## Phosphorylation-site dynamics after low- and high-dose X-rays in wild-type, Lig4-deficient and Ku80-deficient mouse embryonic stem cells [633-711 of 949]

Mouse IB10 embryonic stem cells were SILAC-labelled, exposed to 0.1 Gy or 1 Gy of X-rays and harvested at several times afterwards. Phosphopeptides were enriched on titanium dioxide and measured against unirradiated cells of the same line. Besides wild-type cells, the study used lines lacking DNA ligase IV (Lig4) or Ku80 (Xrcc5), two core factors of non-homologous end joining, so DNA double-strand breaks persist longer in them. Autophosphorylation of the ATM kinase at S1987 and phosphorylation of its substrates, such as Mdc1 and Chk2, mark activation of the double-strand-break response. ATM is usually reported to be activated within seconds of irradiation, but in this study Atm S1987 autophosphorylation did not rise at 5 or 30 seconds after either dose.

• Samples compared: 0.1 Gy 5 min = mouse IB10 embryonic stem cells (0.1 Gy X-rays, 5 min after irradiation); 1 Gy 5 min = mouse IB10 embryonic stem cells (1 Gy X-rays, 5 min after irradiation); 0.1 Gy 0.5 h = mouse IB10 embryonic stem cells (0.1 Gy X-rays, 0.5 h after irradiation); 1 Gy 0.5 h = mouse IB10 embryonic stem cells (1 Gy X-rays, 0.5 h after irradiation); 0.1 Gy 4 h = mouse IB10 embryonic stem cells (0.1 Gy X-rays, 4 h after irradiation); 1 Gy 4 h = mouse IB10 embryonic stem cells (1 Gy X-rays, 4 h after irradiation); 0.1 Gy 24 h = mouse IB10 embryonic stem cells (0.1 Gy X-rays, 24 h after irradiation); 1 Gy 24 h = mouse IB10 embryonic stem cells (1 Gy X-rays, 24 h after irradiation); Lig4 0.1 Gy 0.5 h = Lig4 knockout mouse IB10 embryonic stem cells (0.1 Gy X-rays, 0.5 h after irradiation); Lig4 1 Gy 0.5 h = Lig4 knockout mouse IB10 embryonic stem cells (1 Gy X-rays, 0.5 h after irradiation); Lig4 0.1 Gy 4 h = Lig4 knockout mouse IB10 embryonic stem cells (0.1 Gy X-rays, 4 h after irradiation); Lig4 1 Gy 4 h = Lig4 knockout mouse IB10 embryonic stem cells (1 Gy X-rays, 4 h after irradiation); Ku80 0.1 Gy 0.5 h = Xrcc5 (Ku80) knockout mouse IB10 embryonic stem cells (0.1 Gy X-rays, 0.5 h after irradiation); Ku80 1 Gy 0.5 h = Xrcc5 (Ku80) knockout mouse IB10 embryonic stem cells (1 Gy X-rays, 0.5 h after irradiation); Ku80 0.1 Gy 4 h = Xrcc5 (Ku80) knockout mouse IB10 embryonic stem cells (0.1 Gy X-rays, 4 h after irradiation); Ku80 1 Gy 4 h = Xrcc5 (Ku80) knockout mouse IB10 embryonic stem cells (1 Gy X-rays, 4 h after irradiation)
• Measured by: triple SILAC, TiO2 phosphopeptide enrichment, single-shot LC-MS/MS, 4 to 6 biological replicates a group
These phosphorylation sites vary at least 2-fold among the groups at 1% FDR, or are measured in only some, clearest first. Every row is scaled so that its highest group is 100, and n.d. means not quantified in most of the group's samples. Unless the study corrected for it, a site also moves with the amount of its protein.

| Symbol | Site | Accession | Protein name | 0.1 Gy 5 min | 1 Gy 5 min | 0.1 Gy 0.5 h | 1 Gy 0.5 h | 0.1 Gy 4 h | 1 Gy 4 h | 0.1 Gy 24 h | 1 Gy 24 h | Lig4 0.1 Gy 0.5 h | Lig4 1 Gy 0.5 h | Lig4 0.1 Gy 4 h | Lig4 1 Gy 4 h | Ku80 0.1 Gy 0.5 h | Ku80 1 Gy 0.5 h | Ku80 0.1 Gy 4 h | Ku80 1 Gy 4 h |
| --- | --- | --- | --- | --- | --- | --- | --- | --- | --- | --- | --- | --- | --- | --- | --- | --- | --- | --- | --- |
| Cdc20 | T70 | UID60684 | Cell division cycle protein 20 homolog | 51 | 49 | n.d. | n.d. | 80 | 99 | 54 | 80 | 64 | 68 | 67 | 100 | 65 | 63 | 75 | 89 |
| UID70971 | S67 | UID70971 | Uncharacterized protein C1orf131 homolog | 78 | 82 | 77 | 69 | 73 | 57 | 79 | 79 | 72 | 70 | 72 | 46 | 100 | 81 | 83 | 68 |
| Fanci | S554 | UID100786 | Fanconi anemia group I protein homolog | 46 | 51 | 39 | 58 | 44 | 80 | 55 | 63 | n.d. | n.d. | 45 | 100 | 38 | 51 | n.d. | n.d. |
| Huwe1 | S1084 | UID6427 | E3 ubiquitin-protein ligase HUWE1 | n.d. | n.d. | n.d. | n.d. | n.d. | n.d. | 97 | 100 | 83 | 83 | 80 | 44 | 85 | 89 | 83 | 57 |
| Ppp2r5d | S81 | UID45915 |  | 40 | 44 | 48 | 49 | 53 | 55 | 100 | 78 | 38 | 38 | 41 | 49 | 44 | 44 | 40 | 30 |
| Pih1d1 | S12 | UID115825 | PIH1 domain-containing protein 1 | 69 | 87 | 69 | 55 | n.d. | n.d. | 100 | 73 | n.d. | n.d. | n.d. | n.d. | n.d. | n.d. | 45 | 33 |
| Plekha5 | S1243 | UID95947 |  | n.d. | n.d. | n.d. | n.d. | n.d. | n.d. | 76 | 65 | 61 | 58 | 27 | 31 | 100 | 81 | n.d. | n.d. |
| Akt1s1 | T247 | UID59137 | Proline-rich AKT1 substrate 1 | 68 | 74 | 47 | 42 | 51 | 56 | 100 | 74 | 53 | 55 | n.d. | n.d. | 54 | 62 | 50 | 57 |
| Smg1 | T3570 | UID139215 | Serine/threonine-protein kinase SMG1 | 81 | 100 | 78 | 79 | 62 | 67 | 80 | 75 | 77 | 78 | 59 | 58 | 63 | 67 | 60 | 49 |
| Cfdp1 | T206 | UID131625 | Craniofacial development protein 1 | 85 | 94 | 85 | 68 | 98 | 74 | 74 | 93 | 100 | 93 | 90 | 40 | 82 | 82 | 75 | 54 |
| Ccno | S8 | UID87887 | Cyclin-O | 30 | 35 | 87 | 100 | 86 | 87 | 59 | 85 | n.d. | n.d. | n.d. | n.d. | 71 | 78 | n.d. | n.d. |
| Plec | S4472 | UID116081 | Plectin | n.d. | n.d. | n.d. | n.d. | n.d. | n.d. | 28 | 100 | n.d. | n.d. | n.d. | n.d. | n.d. | n.d. | n.d. | n.d. |
| Eda2r | S264 | UID97573 | Tumor necrosis factor receptor superfamily member 27 | 50 | 40 | 79 | 70 | n.d. | n.d. | 71 | 63 | n.d. | n.d. | 58 | 100 | 65 | 56 | n.d. | n.d. |
| Mtmr12 | S564 | UID38945 | Myotubularin-related protein 12 | 41 | 31 | 59 | 58 | 61 | 29 | 41 | 46 | 64 | 74 | n.d. | n.d. | 100 | 67 | n.d. | n.d. |
| Tbc1d1 | S607 | UID119076 | TBC1 domain family member 1 | n.d. | n.d. | n.d. | n.d. | n.d. | n.d. | 40 | 30 | 63 | 76 | 41 | 45 | 87 | 79 | 72 | 100 |
| Ksr1 | T260 | UID135806 | Kinase suppressor of Ras 1 | 71 | 60 | 65 | 70 | 67 | 66 | 39 | 50 | 88 | 79 | 81 | 85 | 75 | 85 | 98 | 100 |
| S1pr2 | S329 | UID113606 | Sphingosine 1-phosphate receptor 2 | 61 | 47 | 41 | 50 | 32 | 37 | 38 | 49 | 60 | 58 | 61 | 68 | 58 | 61 | 69 | 100 |
| Nop56 | T545 | UID136749 | Nucleolar protein 56 | 41 | 37 | 32 | 39 | 55 | 43 | 38 | 45 | 98 | 74 | 73 | 100 | n.d. | n.d. | 69 | 61 |
| Ahctf1 | T1933 | UID129695 | Protein ELYS | 73 | 87 | n.d. | n.d. | n.d. | n.d. | 100 | 68 | n.d. | n.d. | n.d. | n.d. | 36 | 36 | 32 | 32 |
| Kiaa1522 | S943 | UID76506 | Uncharacterized protein KIAA1522 | n.d. | n.d. | n.d. | n.d. | n.d. | n.d. | 67 | 70 | 60 | 56 | 56 | 99 | 57 | 42 | 76 | 100 |
| Sf3b1 | T442 | UID205425 | Splicing factor 3B subunit 1 | 53 | 44 | 74 | 79 | 80 | 62 | 60 | 63 | n.d. | n.d. | n.d. | n.d. | 60 | 53 | 83 | 100 |
| Dot1l | S784 | UID22460 | Histone-lysine N-methyltransferase, H3 lysine-79 specific | n.d. | n.d. | 46 | 80 | n.d. | n.d. | 73 | 85 | 52 | 98 | 58 | 100 | 54 | 89 | 70 | 88 |
| Esyt2 | S667 | UID98770 | Extended synaptotagmin-2 | 100 | 94 | 67 | 58 | 58 | 58 | 68 | 65 | 52 | 50 | n.d. | n.d. | 44 | 52 | n.d. | n.d. |
| Ctdspl2 | S9 | UID19573 | CTD small phosphatase-like protein 2 | 60 | 43 | n.d. | n.d. | 100 | 37 | 56 | 54 | n.d. | n.d. | n.d. | n.d. | n.d. | n.d. | n.d. | n.d. |
| Brca1 | S502 | UID15648 | Breast cancer type 1 susceptibility protein homolog | n.d. | n.d. | n.d. | n.d. | n.d. | n.d. | 100 | 81 | 51 | 48 | 53 | 65 | 44 | 47 | 61 | 78 |
| Khdrbs1 | T33 | UID135717 | KH domain-containing, RNA-binding, signal transduction-associated protein 1 | 49 | 58 | n.d. | n.d. | 75 | 61 | 57 | 71 | 100 | 83 | 78 | 36 | 78 | 80 | 73 | 55 |
| Cdk12 | S332 | UID88243 | Cyclin-dependent kinase 12 | 46 | 45 | 45 | 48 | 48 | 47 | n.d. | n.d. | 69 | 100 | 45 | 58 | 58 | 56 | n.d. | n.d. |
| Ccnl1 | S344 | UID158589 | Cyclin-L1 | 54 | 52 | n.d. | n.d. | 59 | 68 | 49 | 65 | 85 | 90 | 73 | 100 | 73 | 76 | 57 | 55 |
| Pgm3 | S64 | UID44770 | Phosphoacetylglucosamine mutase | n.d. | n.d. | n.d. | n.d. | n.d. | n.d. | 46 | 39 | 80 | 100 | 53 | 59 | n.d. | n.d. | 77 | 90 |
| Trp53bp1 | S763 | UID7644 | Tumor suppressor p53-binding protein 1 | 78 | 70 | 73 | 73 | 94 | 100 | 70 | 86 | 57 | 63 | 63 | 61 | 64 | 62 | 61 | 44 |
| Dock7 | S900 | UID76672 | Dedicator of cytokinesis protein 7 | 56 | 67 | 41 | 45 | 37 | 29 | 86 | 64 | 65 | 64 | 71 | 100 | 47 | 59 | 66 | 89 |
| Zc3h8 | S67 | UID56019 | Zinc finger CCCH domain-containing protein 8 | 84 | 83 | 78 | 88 | 85 | 95 | 89 | 100 | 83 | 88 | 34 | 38 | 90 | 98 | 85 | 92 |
| Trip10 | S298 | UID123839 | Cdc42-interacting protein 4 | 82 | 88 | 100 | 100 | 95 | 93 | 89 | 75 | 85 | 99 | 60 | 48 | 84 | 82 | 85 | 82 |
| Pcnt | S1437 | UID28934 | Pericentrin | 91 | 98 | 36 | 40 | 73 | 67 | 80 | 94 | 84 | 70 | 79 | 84 | 80 | 93 | 100 | 86 |
| Prrc2c | T2632 | UID127755 | Protein PRRC2C | 59 | 57 | 66 | 64 | 80 | 67 | 42 | 56 | 100 | 79 | 81 | 37 | 77 | 81 | 99 | 90 |
| Trp53bp1 | S992 | UID78438 | Tumor suppressor p53-binding protein 1 | n.d. | n.d. | n.d. | n.d. | n.d. | n.d. | n.d. | n.d. | 38 | 91 | 32 | 100 | n.d. | n.d. | 48 | 87 |
| Gm14325 | S70 | UID1017 |  | 64 | 64 | 87 | 78 | 63 | 68 | 100 | 96 | 56 | 56 | n.d. | n.d. | 74 | 69 | 51 | 48 |
| Ebna1bp2 | T86 | UID62898 | Probable rRNA-processing protein EBP2 | n.d. | n.d. | n.d. | n.d. | n.d. | n.d. | 38 | 53 | 78 | 100 | n.d. | n.d. | 69 | 67 | n.d. | n.d. |
| Sf3b2 | S290 | UID118114 |  | 69 | 100 | 63 | 58 | 52 | 74 | 79 | 55 | 59 | 54 | 70 | 27 | 70 | 69 | 52 | 46 |
| Tlk2 | S94 | UID83982 | Serine/threonine-protein kinase tousled-like 2 | n.d. | n.d. | 34 | 41 | n.d. | n.d. | 100 | 65 | n.d. | n.d. | n.d. | n.d. | n.d. | n.d. | n.d. | n.d. |
| Tbc1d22a | S166 | UID53611 | TBC1 domain family member 22A | n.d. | n.d. | n.d. | n.d. | n.d. | n.d. | n.d. | n.d. | 39 | 85 | 45 | 93 | 35 | 100 | 34 | 66 |
| Cep170 | S1150 | UID88664 | Centrosomal protein of 170 kDa | n.d. | n.d. | n.d. | n.d. | 27 | 30 | 53 | 48 | 90 | 73 | 84 | 97 | 62 | 52 | 71 | 100 |
| Lmnb2 | S15 | UID107513 | Lamin-B2 | 86 | 74 | 71 | 67 | 79 | 61 | 84 | 91 | 100 | 97 | n.d. | n.d. | 90 | 82 | 70 | 46 |
| Mis18bp1 | T900 | UID136361 | Mis18-binding protein 1 | n.d. | n.d. | 63 | 50 | 74 | 57 | 73 | 89 | 68 | 56 | n.d. | n.d. | 100 | 51 | 67 | 63 |
| Chek1 | S317 | UID18433 | Serine/threonine-protein kinase Chk1 | 82 | 100 | 51 | 82 | 45 | 62 | 76 | 70 | 61 | 76 | 59 | 65 | 52 | 90 | 53 | 65 |
| Tjap1 | S432 | UID126204 | Tight junction-associated protein 1 | n.d. | n.d. | n.d. | n.d. | n.d. | n.d. | 57 | 63 | 63 | 48 | 57 | 79 | 64 | 59 | 72 | 100 |
| Foxd3 | T121 | UID58601 | Forkhead box protein D3 | 44 | 41 | 72 | 84 | 100 | 88 | 60 | 55 | 76 | 77 | 76 | 83 | 70 | 63 | 68 | 75 |
| Enah | T704 | UID57097 | Protein enabled homolog | 80 | 100 | 82 | 81 | 66 | 65 | 62 | 66 | n.d. | n.d. | 67 | 39 | n.d. | n.d. | n.d. | n.d. |
| Rragc | S2 | UID125237 | Ras-related GTP-binding protein C | 69 | 67 | 49 | 52 | 61 | 62 | 100 | 79 | 59 | 62 | 62 | 63 | 63 | 60 | 74 | 75 |
| Fam169a | T320 | UID63595 | Soluble lamin-associated protein of 75 kDa | 59 | 62 | 49 | 44 | 67 | 64 | 48 | 59 | 83 | 72 | 86 | 92 | 68 | 58 | 69 | 100 |
| Akap17b | S678 | UID76033 | A-kinase anchor protein 17B | 53 | 48 | 62 | 75 | 85 | 68 | 56 | 61 | 84 | 89 | n.d. | n.d. | 100 | 84 | n.d. | n.d. |
| Bola1 | S81 | UID15534 | BolA-like protein 1 | 71 | 77 | 65 | 73 | 58 | 41 | 87 | 87 | 91 | 98 | n.d. | n.d. | 86 | 100 | 88 | 91 |
| Cabin1 | S2126 | UID86877 |  | n.d. | n.d. | n.d. | n.d. | n.d. | n.d. | n.d. | n.d. | 35 | 31 | 43 | 80 | 34 | 29 | 50 | 100 |
| Mybbp1a | S1198 | UID39067 | Myb-binding protein 1A | 54 | 42 | 100 | 87 | 94 | 70 | 55 | 60 | n.d. | n.d. | n.d. | n.d. | n.d. | n.d. | n.d. | n.d. |
| Ahnak | S5522 | UID80621 |  | 36 | 37 | 42 | 46 | 41 | 32 | 45 | 41 | 74 | 73 | n.d. | n.d. | 90 | 100 | 98 | 95 |
| Otud4 | S441 | UID3932 | OTU domain-containing protein 4 | n.d. | n.d. | n.d. | n.d. | n.d. | n.d. | 71 | 76 | 85 | 86 | 90 | 38 | n.d. | n.d. | 100 | 63 |
| Ppp1r14a | S134 | UID116536 | Protein phosphatase 1 regulatory subunit 14A | 63 | 80 | 68 | 50 | 40 | 54 | 100 | 80 | n.d. | n.d. | n.d. | n.d. | n.d. | n.d. | n.d. | n.d. |
| Mtor | T2474 | UID136450 | Serine/threonine-protein kinase mTOR | n.d. | n.d. | n.d. | n.d. | n.d. | n.d. | 52 | 55 | 56 | 62 | 42 | 80 | 65 | 63 | 84 | 100 |
| Eef2k | S73 | UID97641 | Eukaryotic elongation factor 2 kinase | 76 | 66 | 71 | 56 | 63 | 50 | 100 | 64 | 52 | 56 | 64 | 46 | 52 | 58 | 65 | 90 |
| Kmt2d | S727 | UID1162 | Histone-lysine N-methyltransferase | 29 | 30 | n.d. | n.d. | n.d. | n.d. | 46 | 47 | 65 | 50 | 100 | 46 | 40 | 41 | 40 | 50 |
| Cdc26 | S42 | UID17330 | Anaphase-promoting complex subunit CDC26 | 96 | 96 | 94 | 92 | 87 | 100 | 68 | 65 | n.d. | n.d. | n.d. | n.d. | 38 | 43 | n.d. | n.d. |
| Hdgfrp2 | S450 | UID33807 | Hepatoma-derived growth factor-related protein 2 | 68 | 65 | 59 | 45 | 61 | 47 | 100 | 55 | 47 | 47 | 54 | 44 | 55 | 44 | 57 | 53 |
| Slbp | S7 | UID2251 | Histone RNA hairpin-binding protein | n.d. | n.d. | n.d. | n.d. | 91 | 73 | 100 | 91 | 88 | 91 | 45 | 31 | 70 | 85 | 50 | 41 |
| Wdr44 | S405 | UID49395 | WD repeat-containing protein 44 | 57 | 100 | n.d. | n.d. | 62 | 56 | 50 | 52 | 55 | 54 | n.d. | n.d. | 52 | 53 | 49 | 57 |
| Rif1 | T394 | UID138911 | Telomere-associated protein RIF1 | 67 | 63 | 62 | 43 | 63 | 60 | 52 | 66 | 82 | 73 | 82 | 73 | 72 | 47 | 98 | 100 |
| Sympk | S494 | UID29411 | Symplekin | n.d. | n.d. | n.d. | n.d. | n.d. | n.d. | 100 | 80 | 40 | 60 | 38 | 83 | 37 | 52 | 32 | 67 |
| Bnc2 | S403 | UID15454 | Zinc finger protein basonuclin-2 | 37 | 47 | 54 | 63 | 50 | 62 | n.d. | n.d. | 73 | 74 | n.d. | n.d. | 51 | 77 | 95 | 100 |
| D10Wsu102e | S177 | UID19901 | Uncharacterized protein C12orf45 homolog | 53 | 49 | 63 | 68 | 79 | 65 | 56 | 67 | 70 | 72 | 81 | 90 | 80 | 72 | 86 | 100 |
| Cdca2 | S888 | UID88136 | Cell division cycle-associated protein 2 | n.d. | n.d. | n.d. | n.d. | n.d. | n.d. | n.d. | n.d. | 100 | 75 | 85 | 27 | 59 | 82 | 53 | 37 |
| Gltscr2 | S174 | UID103186 |  | 81 | 84 | 70 | 73 | 91 | 65 | 63 | 70 | 100 | 92 | 85 | 35 | 94 | 94 | 81 | 65 |
| Zc3h13 | S1065 | UID96073 |  | 85 | 100 | 88 | 72 | n.d. | n.d. | 93 | 87 | 47 | 49 | 65 | 70 | 37 | 51 | n.d. | n.d. |
| Dnmt3a | S13 | UID22279 | DNA (cytosine-5)-methyltransferase 3A | n.d. | n.d. | 47 | 100 | n.d. | n.d. | n.d. | n.d. | n.d. | n.d. | n.d. | n.d. | n.d. | n.d. | n.d. | n.d. |
| Kiaa1522 | S940 | UID76505 | Uncharacterized protein KIAA1522 | n.d. | n.d. | n.d. | n.d. | n.d. | n.d. | 68 | 71 | 60 | 56 | 57 | 100 | 57 | 43 | 76 | 98 |
| Slc9a1 | S603 | UID189951 | Sodium/hydrogen exchanger 1 | 100 | 99 | 46 | 67 | 52 | 49 | 63 | 61 | n.d. | n.d. | n.d. | n.d. | n.d. | n.d. | n.d. | n.d. |
| Trp53i11 | S14 | UID6522 | Tumor protein p53-inducible protein 11 | 67 | 43 | 58 | 55 | 53 | 47 | 43 | 57 | 62 | 87 | 78 | 92 | 80 | 76 | 86 | 100 |
| Foxk2 | S389 | UID30647 | Forkhead box protein K2 | 92 | 100 | 47 | 55 | 51 | 54 | 71 | 59 | 63 | 59 | n.d. | n.d. | 54 | 53 | 60 | 62 |
| Prc1 | S532 | UID30967 | Protein regulator of cytokinesis 1 | n.d. | n.d. | 68 | 43 | n.d. | n.d. | n.d. | n.d. | 96 | 72 | 100 | 56 | 79 | 67 | 76 | 55 |
| Yeats2 | S472 | UID117820 | YEATS domain-containing protein 2 | 53 | 53 | 42 | 38 | 48 | 56 | 65 | 54 | 39 | 100 | 56 | 55 | n.d. | n.d. | 54 | 55 |
| Scaf11 | S704 | UID24206 |  | n.d. | n.d. | n.d. | n.d. | 41 | 71 | 51 | 63 | 62 | 100 | 64 | 88 | 72 | 86 | 77 | 89 |